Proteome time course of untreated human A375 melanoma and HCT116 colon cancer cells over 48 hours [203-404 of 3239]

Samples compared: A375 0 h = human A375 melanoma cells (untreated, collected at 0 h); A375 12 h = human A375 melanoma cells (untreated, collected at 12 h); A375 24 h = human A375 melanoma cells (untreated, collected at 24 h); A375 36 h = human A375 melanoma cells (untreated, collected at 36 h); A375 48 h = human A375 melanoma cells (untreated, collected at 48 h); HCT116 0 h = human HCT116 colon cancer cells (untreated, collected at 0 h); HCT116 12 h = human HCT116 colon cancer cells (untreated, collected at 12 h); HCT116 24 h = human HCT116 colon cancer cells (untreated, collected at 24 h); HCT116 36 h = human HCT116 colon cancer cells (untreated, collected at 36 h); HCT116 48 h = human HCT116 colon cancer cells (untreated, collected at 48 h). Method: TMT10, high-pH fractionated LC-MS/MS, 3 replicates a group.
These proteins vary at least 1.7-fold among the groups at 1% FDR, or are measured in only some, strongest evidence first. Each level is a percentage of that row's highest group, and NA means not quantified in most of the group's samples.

Symbol,Accession,A375 0 h,A375 12 h,A375 24 h,A375 36 h,A375 48 h,HCT116 0 h,HCT116 12 h,HCT116 24 h,HCT116 36 h,HCT116 48 h
ISYNA1,Q9NPH2,25,27,30,32,38,65,65,71,80,100
EGFR,P00533,41,33,25,24,24,96,100,88,84,79
MTHFD1L,B7ZM99,41,38,35,33,30,89,100,100,95,84
EBF3/EBF1,Q9H4W6,71,74,83,81,100,20,20,20,21,22
GLIPR2,Q9H4G4,21,19,16,16,17,58,69,73,81,100
RCN3,Q96D15,77,79,41,77,100,20,23,13,12,13
TJP3,O95049,15,17,18,19,18,42,45,59,79,100
CDH13,P55290,54,53,59,71,100,27,21,19,19,18
CAMK1,Q14012,24,24,23,25,30,88,89,91,99,100
MEOX1,P50221,34,43,78,88,100,15,11,5,9,8
CDH1,P12830,31,20,13,14,19,86,90,71,79,100
GDF15,Q99988,20,18,18,18,20,55,79,89,95,100
LAMC1,P11047,64,73,91,100,88,23,23,24,26,27
XAGE1A,Q9HD64,100,92,71,52,30,15,15,10,13,11
TSTD1,Q8NFU3,24,22,25,23,24,62,70,81,91,100
L3HYPDH,Q96EM0,100,89,73,73,65,39,25,17,16,17
MRC2,Q9UBG0,63,57,61,72,100,38,32,24,25,27
KRTCAP3,Q53RY4,19,15,17,14,16,90,100,95,92,95
TAGLN3,Q9UI15,88,78,77,87,100,35,31,23,22,23
ARHGAP18,Q8N392,28,31,33,35,35,67,69,76,84,100
SERPINE2,P07093,68,72,78,100,98,20,20,18,19,22
CTHRC1,Q96CG8,64,61,74,86,100,22,18,23,24,25
MPDZ,O75970,84,87,91,95,100,35,29,22,23,23
KLC3,Q6P597,25,21,15,17,18,62,75,76,89,100
GNAI1,P63096,26,28,29,26,28,81,86,90,95,100
CPNE7,Q9UBL6,25,19,16,18,19,83,81,78,89,100
CD70,P32970,83,87,98,97,100,13,13,13,13,12
HLA-DMB,P28068,72,84,88,93,100,28,23,17,19,20
IFI35,P80217,80,79,93,100,100,26,21,23,24,26
ERICH5,Q6P6B1,15,16,14,16,17,79,63,69,86,100
FRMD8,Q9BZ67,100,45,8,13,8,93,29,9,15,9
GAS7,O60861,68,78,92,90,100,18,18,19,17,21
RTN4RL2,Q86UN3,17,22,22,28,31,63,77,81,94,100
TRIM72,Q6ZMU5,29,21,18,20,22,100,99,97,96,96
CKMT1A,P12532,29,23,17,18,20,84,82,81,84,100
CA5B,Q9Y2D0,52,51,53,69,100,22,18,16,16,18
RBP7,Q96R05,13,11,11,11,12,81,80,86,84,100
LAMA4,Q16363,24,28,41,58,100,17,14,14,15,15
SERPINA3,P01011,19,24,52,84,100,18,14,14,13,13
PALD1,Q9ULE6,30,27,23,24,26,95,100,94,97,96
SH3PXD2A,Q5TCZ1,88,90,97,98,100,22,24,23,23,23
JUP,P14923,19,18,16,18,18,71,76,82,89,100
MISP,Q8IVT2,17,15,13,13,15,97,100,86,71,60
CORO1A,P31146,77,81,94,97,100,27,26,26,31,33
CXADR,P78310,22,20,19,22,25,66,73,87,89,100
SHTN1,A0MZ66,27,20,19,18,19,78,80,82,84,100
WNT5A,P41221,72,90,100,98,97,14,13,13,12,13
PUDP,Q08623,15,13,12,13,15,78,87,98,95,100
MTUS1,Q9ULD2,19,20,18,20,21,85,97,100,98,94
MTARC1,Q5VT66,31,20,11,12,12,100,75,96,96,98
DYNC2H1,Q8NCM8,84,52,13,22,21,100,7,8,14,8
CRIP1,P50238,8,8,9,8,10,81,36,100,45,87
SARM1,Q6SZW1,96,91,94,95,100,34,28,22,22,21
FAM83H,Q6ZRV2,34,28,29,27,30,95,100,92,92,88
GSTM1,P09488,96,88,89,98,100,41,22,11,12,12
TSPAN13,O95857,59,57,74,83,100,20,20,23,26,27
NXN,Q6DKJ4,18,17,15,15,18,85,95,100,99,91
PPP3CB,P16298,100,100,9,25,10,85,64,14,34,14
BDH2,Q9BUT1,42,49,63,79,100,20,19,24,26,36
SHROOM4,Q9ULL8,52,55,67,80,100,13,12,11,12,16
ESRP2,Q9H6T0,20,23,23,23,23,89,95,100,92,92
RAB34,Q9BZG1,77,73,84,89,100,25,18,19,20,20
CENPV,Q7Z7K6,20,21,19,20,23,79,72,100,96,90
WNT16,Q9UBV4,16,15,15,14,13,67,82,100,95,92
NF1,P21359,84,87,85,92,100,41,35,24,24,25
ASS1,P00966,28,23,20,20,20,75,76,78,84,100
SGPL1,O95470,35,34,35,34,37,84,90,100,97,100
PRSS23,O95084,100,87,75,56,44,26,25,24,23,26
CIBAR1,A1XBS5,28,26,23,23,26,89,100,100,98,86
NKX2-5,P52952,71,90,100,90,91,28,24,19,20,20
HTRA1,Q92743,39,40,60,75,100,18,15,14,14,14
SYNPO,Q8N3V7,56,66,83,93,100,26,23,23,23,26
SCARA3,Q6AZY7,18,14,17,18,15,92,100,84,84,70
MACROH2A2,Q9P0M6,30,29,30,32,40,79,87,89,91,100
AKR1C3,P42330,61,72,90,92,100,17,15,13,12,17
KDF1,Q8NAX2,19,18,17,15,18,82,87,87,91,100
SYDE1,Q6ZW31,100,92,71,64,56,36,31,26,24,25
ANGPTL3,Q9Y5C1,70,43,21,17,21,100,60,28,19,17
KIAA1217,Q5T5P2,71,75,90,98,100,36,33,31,31,33
FKBP10,Q96AY3,64,78,49,100,59,24,23,19,20,21
ZNF451,Q9Y4E5,31,32,35,36,46,71,79,88,92,100
TRIP10,Q15642,31,34,37,39,45,69,75,91,93,100
MYO6,Q9UM54,36,33,34,36,43,80,80,87,89,100
SDC2,P34741,52,53,61,75,100,16,19,17,14,17
ACSS1,Q9NUB1,57,62,82,90,100,27,25,18,19,21
FMNL3,Q8IVF7,75,77,89,93,100,20,20,19,19,20
C7orf25,Q9BPX7,77,51,8,13,10,100,24,13,17,11
SFN,P31947,19,21,18,21,21,98,74,100,74,82
MSI1,O43347,22,23,22,25,29,75,85,91,95,100
KIAA1671,Q9BY89,33,32,29,30,31,83,90,94,99,100
ITGB4,P16144,29,24,25,26,27,97,92,100,88,90
MAGEC2,Q9UBF1,92,90,100,90,76,27,19,12,13,12
TIMP3,P35625,71,100,57,78,34,14,14,7,7,6
MELTF,P08582,47,46,53,67,100,32,31,29,31,36
FCRLA,Q7L513,22,20,35,58,100,9,10,11,11,11
PRAF2,O60831,63,61,75,87,100,28,24,22,25,27
TAGLN2,P37802,90,100,50,90,55,18,20,17,18,19
RHBDF2,Q6PJF5,24,26,28,30,32,68,76,91,94,100
SPARC,P09486,62,66,66,100,61,16,16,12,11,13
SEMA3B,Q13214,89,81,93,100,98,44,35,25,27,28
MARVELD2,Q8N4S9,17,18,17,18,20,83,100,97,98,81
QNG1,Q5T6V5,73,81,90,92,100,18,17,17,16,19
RGS10,O43665,44,38,33,34,35,96,97,100,91,89
CNPY4,Q8N129,64,64,79,91,100,12,11,11,13,16
SFRP1,Q8N474,67,68,89,89,100,26,21,16,17,16
DSC2,Q02487,18,22,26,30,34,45,58,72,69,100
SMARCA2,P51531,82,81,88,89,100,35,32,31,33,35
FDFT1,P37268,34,32,38,41,36,57,62,77,92,100
MAPDA,Q6DHV7,51,54,69,77,100,24,25,28,27,27
CDKN2C,P42773,100,95,81,85,97,34,20,18,19,18
NMI,Q13287,71,74,89,91,100,36,34,32,32,33
LIMCH1,Q9UPQ0,94,100,95,87,85,25,24,23,24,27
GFPT2,O94808,100,87,84,88,95,46,33,26,28,33
CAMK4,Q16566,100,99,96,85,78,31,33,30,33,32
SV2A,Q7L0J3,53,66,85,88,100,25,29,24,23,23
PLCG2,P16885,30,30,28,30,31,77,82,90,91,100
CYP27A1,Q02318,49,54,67,75,100,23,22,20,16,18
EPHX2,P34913,35,30,23,23,26,90,91,82,93,100
ACAA2,P42765,66,71,84,86,100,29,30,33,35,36
METTL8,Q9H825,15,15,12,17,15,94,73,100,92,83
ZCCHC24,Q8N2G6,51,62,85,87,100,16,18,17,19,21
EYA1,Q99502,52,58,78,82,100,17,16,14,12,13
ICAM1,P05362,50,49,64,76,100,30,23,23,22,26
ELMO3,Q96BJ8,16,11,12,12,12,53,57,63,73,100
PCLAF,Q15004,100,82,65,44,24,67,78,85,84,75
ERI1,Q8IV48,31,33,35,34,37,61,72,91,84,100
SPRY4,Q9C004,34,36,53,67,100,20,24,23,21,22
IGF2,P01344,84,47,30,24,22,100,62,35,28,21
CCDC9B,Q6ZUT6,91,98,100,96,96,21,19,22,21,21
MED15,Q96RN5,87,59,16,22,19,100,34,16,21,17
TP53I3,Q53FA7,67,68,88,94,100,33,31,33,36,37
GALNT2,Q10471,80,78,88,92,100,30,27,28,29,28
PPL,O60437,22,20,18,19,19,68,69,73,82,100
CDA,P32320,11,9,11,9,10,55,63,74,75,100
GSTM3,P21266,68,70,79,86,100,19,15,15,15,13
INPP5F,Q9Y2H2,54,57,66,87,100,22,18,18,19,20
GSTM2,P28161,62,61,72,82,100,26,23,17,20,18
EPCAM,P16422,4,4,4,4,6,73,45,100,30,61
ASNS,P08243,36,34,37,34,30,78,88,100,87,71
CTSF,Q9UBX1,35,40,50,68,100,30,19,11,10,9
SLC29A1,Q99808,33,30,29,23,21,84,100,100,99,82
ENPP4,Q9Y6X5,33,31,31,32,36,79,82,79,92,100
FABP5,Q01469,23,22,21,20,19,88,35,100,32,64
S100A2,P29034,78,80,100,79,75,19,15,11,16,24
CD40,P25942,26,28,28,29,36,79,83,81,90,100
FOSL1,P15407,100,72,65,56,50,63,58,41,32,28
S100A13,Q99584,74,83,39,100,29,17,19,15,15,16
WNK4,Q96J92,67,70,87,96,100,22,19,18,18,18
CENPH,Q9H3R5,100,94,77,66,65,31,32,32,32,27
PRRX1,P54821,46,51,68,82,100,25,24,27,26,27
IRF6,O14896,15,18,19,18,18,60,65,88,96,100
REEP6,Q96HR9,26,32,36,40,43,71,79,84,91,100
ARHGEF16,Q5VV41,33,27,21,20,20,100,83,84,88,92
PRKACB,P22694,29,31,34,35,38,68,71,82,89,100
CDK6,Q00534,90,100,72,80,68,35,33,32,30,27
ERAP1,Q9NZ08,88,83,88,88,100,39,33,28,28,28
ABHD10,Q9NUJ1,28,27,29,32,38,74,78,89,83,100
FBXO6,Q9NRD1,26,28,33,35,41,75,84,89,100,96
GMPR,P36959,17,24,15,25,13,68,91,84,89,100
VAT1L,Q9HCJ6,58,50,57,72,100,21,16,15,16,16
LTN1,O94822,100,99,97,96,93,42,36,27,26,26
DDR2,Q16832,55,68,92,92,100,20,19,17,18,20
RAB13,P51153,83,88,98,100,85,36,39,41,44,48
TENM3,Q9P273,74,77,90,94,100,37,32,24,22,25
TNS3,Q68CZ2,73,88,100,97,97,34,34,32,32,36
CADM1,Q9BY67,63,67,70,91,100,23,20,18,17,17
PINX1,Q96BK5,45,44,42,36,34,95,100,100,92,79
STK10,O94804,79,81,86,100,87,34,29,31,31,30
LAMB3,Q13751,36,32,21,34,23,100,93,64,55,50
DEF6,Q9H4E7,35,32,29,28,29,88,80,95,99,100
BIN1,O00499,26,25,23,22,23,79,82,90,97,100
TGFBI,Q15582,100,76,76,76,60,33,27,19,16,15
ATP7B,P35670,78,54,30,20,19,100,78,43,26,15
SOX2,P48431,67,93,100,78,88,19,18,15,19,19
EREG,O14944,9,9,8,9,12,93,69,100,83,71
AGMO,Q6ZNB7,49,49,63,75,100,26,20,15,11,15
RBMS3,Q6XE24,56,62,69,77,100,15,13,10,13,11
CSRP1,P21291,77,81,98,100,93,35,35,41,42,45
ABHD11,Q8NFV4,42,35,33,35,41,82,83,78,87,100
ERVK3-1,Q96A10,98,100,77,71,55,35,34,37,35,23
TBX3,O15119,78,81,100,90,87,31,26,27,30,34
PYGB,P11216,72,76,64,100,76,23,26,25,26,24
KYNU,Q16719,80,85,93,93,100,36,28,23,24,23
PLOD3,O60568,75,80,96,100,95,29,32,31,31,30
AASS,Q9UDR5,75,71,81,86,100,44,37,26,28,30
GORAB,Q5T7V8,86,91,100,99,91,28,29,31,33,35
DEPDC7,Q96QD5,100,77,59,43,38,33,28,23,23,22
ST6GAL1,P15907,56,67,98,100,92,24,28,31,31,29
FABP7,O15540,55,56,68,84,100,17,14,18,16,17
SH3BGRL3,Q9H299,59,86,30,100,35,13,18,16,15,15
MBP,P02686,8,9,11,11,13,72,67,73,91,100
UBE2L6,O14933,68,75,79,89,100,39,33,29,34,38
SYNGR2,O43760,33,34,39,42,50,74,86,95,96,100
PTPN6,P29350,32,25,21,22,23,72,74,79,90,100
TES,Q9UGI8,37,40,43,41,41,73,83,100,84,88
PM20D2,Q8IYS1,33,31,26,26,26,96,95,96,97,100
EMILIN1,Q9Y6C2,81,72,90,95,100,36,33,23,23,25
CYP24A1,Q07973,44,31,22,19,20,57,67,53,65,100
GNG2,P59768,76,74,73,84,100,35,34,24,24,26
KLK6,Q92876,30,30,29,29,30,80,89,99,100,90
KPNA2,P52292,66,56,45,37,30,100,89,91,78,69
GPAT2,Q6NUI2,23,25,15,16,18,100,75,78,89,74